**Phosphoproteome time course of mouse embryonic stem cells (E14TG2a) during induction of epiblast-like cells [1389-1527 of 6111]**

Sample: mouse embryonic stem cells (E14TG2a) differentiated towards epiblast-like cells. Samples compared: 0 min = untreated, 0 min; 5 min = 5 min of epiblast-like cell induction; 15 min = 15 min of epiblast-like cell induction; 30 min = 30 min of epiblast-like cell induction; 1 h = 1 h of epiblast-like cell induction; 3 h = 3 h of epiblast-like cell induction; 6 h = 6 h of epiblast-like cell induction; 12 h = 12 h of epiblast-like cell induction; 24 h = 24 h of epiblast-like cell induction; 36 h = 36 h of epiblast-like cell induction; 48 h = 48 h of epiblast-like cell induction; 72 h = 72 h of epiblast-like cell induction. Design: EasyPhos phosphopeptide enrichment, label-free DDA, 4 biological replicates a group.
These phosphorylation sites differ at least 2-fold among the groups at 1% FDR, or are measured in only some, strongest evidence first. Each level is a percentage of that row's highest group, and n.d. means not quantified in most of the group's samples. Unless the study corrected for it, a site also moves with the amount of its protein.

gene	site	accession	name	0 min	5 min	15 min	30 min	1 h	3 h	6 h	12 h	24 h	36 h	48 h	72 h
Chd2	S1794	E9PZM4	Chromodomain-helicase-DNA-binding protein 2	42	29	48	53	60	100	23	72	27	12	14	7
Dnttip2	S17	Q8R2M2	Deoxynucleotidyltransferase terminal-interacting protein 2	8	n.d.	16	11	25	37	56	42	57	100	72	58
Srpk2	T485	O54781	SRSF protein kinase 2	n.d.	18	26	57	100	84	59	47	46	69	51	42
Pdcd4	S76	Q61823	Programmed cell death protein 4	n.d.	100	84	65	40	44	49	63	25	19	20	16
Trip12	S1024	G5E870	E3 ubiquitin-protein ligase TRIP12	69	40	49	40	51	59	73	65	99	100	59	25
Dnmt3b	S96	O88509	DNA (cytosine-5)-methyltransferase 3B	n.d.	n.d.	n.d.	n.d.	n.d.	n.d.	n.d.	n.d.	12	44	100	88
Prkar2b	S112	P31324	cAMP-dependent protein kinase type II-beta regulatory subunit	18	8	14	12	11	16	16	16	15	17	44	100
U2surp	S67	Q6NV83	U2 snRNP-associated SURP motif-containing protein	100	56	41	15	23	26	33	29	38	42	39	42
Ppp1r12a	S509	Q9DBR7	Protein phosphatase 1 regulatory subunit 12A	9	45	32	100	72	41	23	21	25	59	32	51
Tns3	S418	Q5SSZ5	Tensin-3	n.d.	12	30	22	22	28	31	46	91	100	35	n.d.
Taf9	S149	Q8VI33	TATA-box binding protein associated factor 9	69	100	80	79	25	n.d.	n.d.	n.d.	9	22	n.d.	17
Dmd	S3630	P11531	Dystrophin	n.d.	76	100	75	65	n.d.	n.d.	n.d.	14	n.d.	n.d.	n.d.
Map3k4	T112	O08648	Mitogen-activated protein kinase kinase kinase 4	n.d.	12	17	n.d.	n.d.	n.d.	51	89	98	67	100	75
Calcoco1	S563	Q8CGU1	Calcium-binding and coiled-coil domain-containing protein 1	n.d.	n.d.	n.d.	23	20	n.d.	25	42	65	100	83	56
Lphn2	S1406	A0A0G2JG66	Latrophilin-2	n.d.	n.d.	n.d.	n.d.	n.d.	n.d.	13	22	40	63	54	100
Map1b	T2047	P14873	Microtubule-associated protein 1B	24	37	33	27	36	34	45	27	49	100	71	59
Slc4a7	S275	Q8BTY2	Anion exchange protein	49	44	32	21	23	25	17	30	52	11	84	100
Akap2	S523	A2API8	A-kinase anchor protein 2	n.d.	n.d.	22	22	33	40	76	56	100	45	23	12
Srrm2	S1683	Q8BTI8	Serine/arginine repetitive matrix protein 2	7	7	3	n.d.	4	7	n.d.	10	8	5	25	100
Map2	S1787 and/or S1788 and/or S1791	P20357	Microtubule-associated protein 2	22	15	35	31	35	48	41	27	21	9	20	100
Bend3	S499	Q6PAL0	BEN domain-containing protein 3	24	21	18	26	21	18	n.d.	n.d.	52	67	100	79
Camsap3	S334	Q80VC9	Calmodulin-regulated spectrin-associated protein 3	36	100	95	82	71	51	38	31	46	53	40	30
Arhgap21	S1427	Q6DFV3	Rho GTPase-activating protein 21	82	27	12	36	22	19	87	100	71	39	29	64
Map1b	S1621	P14873	Microtubule-associated protein 1B	28	24	30	27	7	28	8	11	16	68	98	100
Mast3	S731 and/or S732	Q3U214	Microtubule-associated serine/threonine-protein kinase 3	100	45	23	18	12	10	6	11	6	6	n.d.	n.d.
Hirip3	S207	Q8BLH7	HIRA-interacting protein 3	27	5	27	5	17	11	13	11	31	30	27	100
Hltf	S395	Q6PCN7	Helicase-like transcription factor	34	18	29	4	14	49	73	100	70	55	63	50
Cds2	T30	Q99L43	Phosphatidate cytidylyltransferase 2	46	67	74	83	100	73	56	47	26	19	26	20
Bcor	S1143	Q8CGN4	BCL-6 corepressor	25	27	38	9	23	41	49	67	100	71	57	64
Pdlim2	S199	Q8R1G6	PDZ and LIM domain protein 2	n.d.	n.d.	n.d.	n.d.	n.d.	n.d.	11	14	23	27	n.d.	100
Pak2	S197	Q8CIN4	Serine/threonine-protein kinase PAK 2	n.d.	12	n.d.	87	98	63	87	88	88	100	95	81
Phf6	S138	Q9D4J7	PHD finger protein 6	19	62	98	100	54	17	21	47	54	38	38	39
Map4	S506	P27546	Microtubule-associated protein 4	100	81	65	84	94	81	80	64	55	36	24	34
Tanc1	S441	Q0VGY8	Protein TANC1	47	23	27	28	44	47	53	52	100	71	37	32
Nek1	S432 and/or S437	P51954	Serine/threonine-protein kinase Nek1	n.d.	100	74	21	n.d.	6	8	n.d.	17	n.d.	n.d.	15
Clasp1	S588	Q80TV8	CLIP-associating protein 1	100	82	45	27	23	28	29	7	n.d.	14	100	99
Ppp1r13l	S73	Q5I1X5	RelA-associated inhibitor	26	23	25	22	27	28	54	66	95	100	46	38
Plekhm1	S436	Q7TSI1	Pleckstrin homology domain-containing family M member 1	33	92	91	100	75	35	33	33	52	83	36	30
Scaf11	S502	E9PZM7	SR-related CTD-associated factor 11	33	34	36	33	28	32	43	50	63	67	78	100
Esrrb	S11	Q61539	Steroid hormone receptor ERR2	54	100	83	41	19	19	28	16	10	n.d.	n.d.	n.d.
Mink1	S603	Q9JM52	Misshapen-like kinase 1	21	23	27	27	31	31	43	82	100	88	81	66
Srrm2	S1067	Q8BTI8	Serine/arginine repetitive matrix protein 2	21	46	52	67	73	80	82	73	67	76	97	100
Ctnnd2	S398	O35927	Catenin delta-2	57	58	36	n.d.	100	92	84	75	49	27	14	39
Ccdc18	S1356	Q640L5	Coiled-coil domain-containing protein 18	36	100	61	84	63	28	25	23	17	21	17	38
Tfeb	S466	Q9R210	Transcription factor EB	51	80	57	100	68	61	52	47	24	14	n.d.	n.d.
Larp1	S801	Q6ZQ58	La-related protein 1	27	39	55	23	26	16	18	25	56	64	100	38
Stim1	S521	P70302	Stromal interaction molecule 1	100	63	17	20	4	n.d.	7	14	20	19	29	32
Farp1	S892	F8VPU2	FERM, ARHGEF and pleckstrin domain-containing protein 1	38	35	38	32	39	55	55	46	36	25	47	100
Osbpl8	S328	B9EJ86	Oxysterol-binding protein-related protein 8	16	60	61	70	62	100	63	87	68	58	61	61
Arhgef40	S959	Q3UPH7	Rho guanine nucleotide exchange factor 40	38	31	26	23	25	27	37	33	28	21	31	100
Csnk1d	S328	Q9DC28	Casein kinase I isoform delta	17	33	20	34	41	32	38	44	69	100	66	50
She	S64	Q8BSD5	SH2 domain-containing adapter protein E	n.d.	52	100	68	42	54	8	15	n.d.	n.d.	n.d.	n.d.
Clip1	S199	Q922J3	CAP-Gly domain-containing linker protein 1	43	32	16	24	35	20	34	34	27	30	56	100
Dync1li1	S510	Q8R1Q8	Cytoplasmic dynein 1 light intermediate chain 1	19	38	42	57	81	100	75	43	46	56	67	61
H1-4	S2	P43274	Histone H1.4	85	73	72	60	55	59	61	43	36	16	67	100
1700013H16Rik	S124	Q9DAC5	RIKEN cDNA 1700013H16 gene	100	53	51	54	61	62	57	42	52	46	39	15
Zmynd8	S713	A2A484	Zinc finger, MYND-type containing 8	12	n.d.	10	n.d.	n.d.	n.d.	n.d.	n.d.	6	21	30	100
Atrx	S1931	Q61687	Transcriptional regulator ATRX	36	24	32	32	32	48	71	100	86	78	51	57
Srgap2	S983	Q91Z67	SLIT-ROBO Rho GTPase-activating protein 2	36	76	77	77	100	74	43	23	32	45	20	18
Ptpn12	S603	P35831	Tyrosine-protein phosphatase non-receptor type 12	34	24	25	28	38	70	100	93	63	62	53	47
Usp24	S85	B1AY13	Ubiquitin carboxyl-terminal hydrolase 24	17	59	100	90	77	34	n.d.	19	22	24	15	n.d.
Kmt2d	S1815	Q6PDK2	Histone-lysine N-methyltransferase 2D	100	37	76	70	77	70	69	68	45	25	30	31
Emc8	S100	O70378	ER membrane protein complex subunit 8	n.d.	22	22	19	27	n.d.	23	24	43	62	87	100
Nifk	T257	Q91VE6	MKI67 FHA domain-interacting nucleolar phosphoprotein	18	33	43	33	32	55	83	55	54	100	82	91
Marcksl1	S101	P28667	MARCKS-related protein	67	85	77	89	100	46	22	13	28	45	93	41
Tmem245	S327	B1AZA5	Transmembrane protein 245	30	56	70	67	100	97	64	44	45	41	20	42
Map7d1	S95 and/or T99	A2AJI0	MAP7 domain-containing protein 1	n.d.	n.d.	n.d.	6	n.d.	18	21	33	32	27	28	100
Rnf169	S355	E9Q7F2	E3 ubiquitin-protein ligase RNF169	100	79	69	37	56	57	48	23	16	10	33	36
Son	S94	Q9QX47	Protein SON	37	81	100	80	50	24	n.d.	n.d.	21	27	21	32
Arhgef7	S673	Q9ES28	Rho guanine nucleotide exchange factor 7	14	61	68	100	97	50	12	19	28	41	33	33
Bod1l	S240	E9Q6J5	Biorientation of chromosomes in cell division protein 1-like 1	23	35	34	20	n.d.	n.d.	n.d.	n.d.	9	89	82	100
Rif1	S1407	Q6PR54	Telomere-associated protein RIF1	n.d.	95	100	78	32	33	16	18	23	72	31	26
Slc4a7	S250	Q8BTY2	Sodium bicarbonate cotransporter 3	29	10	5	9	11	15	7	22	33	8	100	69
Usp22	S237	Q5DU02	Ubiquitin carboxyl-terminal hydrolase 22	31	28	24	n.d.	27	28	30	18	56	50	97	100
Sipa1l1	S1417	Q8C0T5	Signal-induced proliferation-associated 1-like protein 1	n.d.	17	17	29	41	64	73	78	70	46	61	100
Suv39h2	S448	Q9EQQ0	Histone-lysine N-methyltransferase SUV39H2	17	27	27	23	30	31	25	27	40	43	66	100
Ncoa3	S847	O09000	Nuclear receptor coactivator 3	69	100	53	30	15	8	11	12	14	29	18	31
Gab1	S455	Q9QYY0	GRB2-associated-binding protein 1	35	31	29	38	21	23	39	62	56	100	84	27
Adam19	T781	O35674	Disintegrin and metalloproteinase domain-containing protein 19	44	60	69	27	52	100	95	82	79	59	11	n.d.
Dcaf6	S673	Q9DC22	DDB1- and CUL4-associated factor 6	91	86	78	97	96	92	100	94	77	46	42	31
Bcl9l	T933	Q67FY2	B-cell CLL/lymphoma 9-like protein	60	100	76	66	n.d.	40	30	12	7	10	14	33
Cacna1a	S2273	P97445	Voltage-dependent P/Q-type calcium channel subunit alpha-1A	42	35	42	28	19	22	24	30	55	99	100	44
Arhgap21	S1700	Q6DFV3	Rho GTPase-activating protein 21	n.d.	82	100	89	73	41	25	23	16	47	21	19
Dlc1	S129	Q9R0Z9	Rho GTPase-activating protein 7	55	87	81	100	84	67	81	87	100	98	21	n.d.
Bcl7c	S122	O08664	B-cell CLL/lymphoma 7 protein family member C	n.d.	n.d.	n.d.	4	24	13	n.d.	n.d.	15	n.d.	n.d.	100
Pi4kb	T517	Q8BKC8	Phosphatidylinositol 4-kinase beta	43	89	100	37	34	35	37	29	42	42	22	20
Tfeb	S465	Q9R210	Transcription factor EB	30	78	61	100	71	67	64	51	28	16	n.d.	n.d.
Q80WR5	S22	Q80WR5	UPF0688 protein C1orf174 homolog	n.d.	92	75	100	43	25	13	n.d.	15	19	23	28
Pip5k1b	S448	P70181	Phosphatidylinositol 4-phosphate 5-kinase type-1 beta	100	10	6	11	15	21	42	n.d.	n.d.	n.d.	n.d.	n.d.
Terf2	S367	O35144	Telomeric repeat-binding factor 2	57	87	88	85	77	100	81	46	49	22	25	19
Mtor	S2478	Q9JLN9	Serine/threonine-protein kinase mTOR	17	32	16	30	39	68	71	67	63	100	26	32
Chd9	S1467 and/or S1471	Q8BYH8	Chromodomain-helicase-DNA-binding protein 9	30	16	25	26	28	29	31	46	46	49	90	100
Ddx3x	S594	Q62167	ATP-dependent RNA helicase DDX3X	29	26	24	27	36	43	56	44	60	100	69	45
Pcm1	S870	Q9R0L6	Pericentriolar material 1 protein	59	14	52	42	41	33	52	55	65	84	100	87
Tle4	S208	Q62441	Transducin-like enhancer protein 4	37	22	32	32	35	43	49	71	87	100	67	30
Mybbp1a	S1329	Q7TPV4	Myb-binding protein 1A	30	51	48	15	41	43	72	42	61	100	71	63
Axin2	T449	O88566	Axin-2	40	60	47	67	100	57	43	46	47	36	17	n.d.
Patj	S836	Q63ZW7	InaD-like protein	n.d.	41	31	20	n.d.	25	38	28	36	49	48	100
Cdk16	S110	Q04735	Cyclin-dependent kinase 16	60	100	96	69	54	42	n.d.	38	25	22	24	9
Znf462	S2485	B1AWL2	Zinc finger protein 462	35	34	30	29	30	26	50	63	100	91	69	73
Rbm26	S523	Q6NZN0	RNA-binding protein 26	49	95	100	66	49	29	36	37	38	38	44	49
Caskin2	S855	Q8VHK1	Caskin-2	46	98	68	100	94	50	36	38	n.d.	25	16	n.d.
Hltf	S397	Q6PCN7	Helicase-like transcription factor	34	18	30	4	15	48	73	100	67	56	64	51
Sos1	T1208	Q62245	Son of sevenless homolog 1	n.d.	100	96	85	64	22	n.d.	n.d.	n.d.	n.d.	n.d.	n.d.
Camsap2	T839	Q8C1B1	Calmodulin-regulated spectrin-associated protein 2	n.d.	100	n.d.	70	55	n.d.	n.d.	n.d.	9	17	n.d.	n.d.
Gtse1	S476	Q8R080	G2 and S phase-expressed protein 1	29	84	100	43	33	17	n.d.	n.d.	n.d.	16	n.d.	n.d.
Suz12	S386	Q80U70	Polycomb protein Suz12	n.d.	100	n.d.	n.d.	n.d.	n.d.	2	n.d.	n.d.	n.d.	n.d.	n.d.
Git1	S397	Q68FF6	ARF GTPase-activating protein GIT1	100	34	29	16	21	19	21	22	15	12	13	13
Pak1	T230	O88643	Non-specific serine/threonine protein kinase	30	23	28	23	41	7	21	23	58	76	100	53
Znf608	T635	Q56A10	Zinc finger protein 608	n.d.	n.d.	n.d.	n.d.	n.d.	n.d.	n.d.	n.d.	10	33	55	100
Mki67	S1000	E9PVX6	Proliferation marker protein Ki-67	36	36	33	34	42	59	85	48	85	100	77	81
Tex264	S238	E9Q137	Testis-expressed protein 264 homolog	50	92	77	100	73	62	87	87	90	34	16	26
Phf21a	T453	Q6ZPK0	PHD finger protein 21A	23	70	100	67	73	21	14	14	17	39	33	28
Prrc2b	S621	Q7TPM1	Protein PRRC2B	99	85	74	99	90	91	100	75	55	46	38	28
Zzz3	S96	Q6KAQ7	ZZ-type zinc finger-containing protein 3	n.d.	52	72	36	98	100	27	18	10	12	n.d.	12
Gprc5a	S344	Q8BHL4	Retinoic acid-induced protein 3	34	37	28	36	34	53	100	73	46	n.d.	n.d.	n.d.
Tbc1d5	T584	Q80XQ2	TBC1 domain family member 5	n.d.	100	93	92	75	18	n.d.	n.d.	n.d.	n.d.	n.d.	n.d.
Prkd3	S395	Q8K1Y2	Serine/threonine-protein kinase D3	54	94	100	82	53	41	17	n.d.	n.d.	52	46	49
Apc	S291	Q61315	Adenomatous polyposis coli protein	88	100	91	61	57	15	31	8	40	6	n.d.	n.d.
Mink1	S720	Q9JM52	Misshapen-like kinase 1	40	15	n.d.	n.d.	n.d.	28	56	88	83	100	55	39
Chek2	S264	Q9Z265	Serine/threonine-protein kinase Chk2	52	53	52	68	79	55	37	36	20	11	100	65
Oxr1	S204	Q4KMM3	Oxidation resistance protein 1	11	41	72	100	93	75	21	12	n.d.	21	14	12
Dcaf6	T670	Q9DC22	DDB1- and CUL4-associated factor 6	88	86	78	97	96	92	100	94	77	46	42	31
Nav1	S762	Q8CH77	Neuron navigator 1	59	40	39	29	28	34	47	69	100	78	47	52
Map7d1	S118	A2AJI0	MAP7 domain-containing protein 1	21	12	n.d.	7	10	10	24	35	50	39	64	100
Ahctf1	S1188	Q8CJF7	Protein ELYS	33	70	100	87	37	28	29	6	8	20	17	35
Srpk1	T448	O70551	SRSF protein kinase 1	35	35	31	46	44	40	40	43	41	57	100	90
Septin1	T316	P42209	Septin-1	11	20	17	100	59	44	54	21	40	28	n.d.	n.d.
Marcks	S163	P26645	Myristoylated alanine-rich C-kinase substrate	68	41	32	32	25	18	26	11	51	61	90	100
Cdc20	T55	Q9JJ66	Cell division cycle protein 20 homolog	15	23	28	26	46	77	98	100	88	96	37	52
Ablim1	S496	Q8K4G5	Actin-binding LIM protein 1	100	89	78	40	49	64	67	32	39	n.d.	11	18
Mettl16	T463	Q9CQG2	RNA N(6)-adenosine-methyltransferase METTL16	24	16	16	32	29	17	36	24	17	28	56	100
Ttyh3	S519	Q6P5F7	Protein tweety homolog 3	37	21	19	26	23	n.d.	38	73	56	62	69	100
Tns3	S769	Q5SSZ5	Tensin-3	63	77	54	94	64	46	40	58	72	100	34	9
Kif13b	S1794 and/or S1795	E9Q4K7	Kinesin-like protein	94	98	100	68	55	45	60	56	47	58	33	22
Pum2	S93	Q80U58	Pumilio homolog 2	n.d.	n.d.	n.d.	4	13	33	40	42	54	100	50	61
Cobl	S47	Q5NBX1	Protein cordon-bleu	100	40	17	10	n.d.	7	8	13	13	10	5	n.d.
Dnmt3l	S9	Q9CWR8	DNA (cytosine-5)-methyltransferase 3-like	n.d.	n.d.	n.d.	n.d.	n.d.	n.d.	n.d.	9	38	100	85	n.d.
Ahctf1	S1192	Q8CJF7	Protein ELYS	32	54	100	72	37	28	35	6	7	20	17	35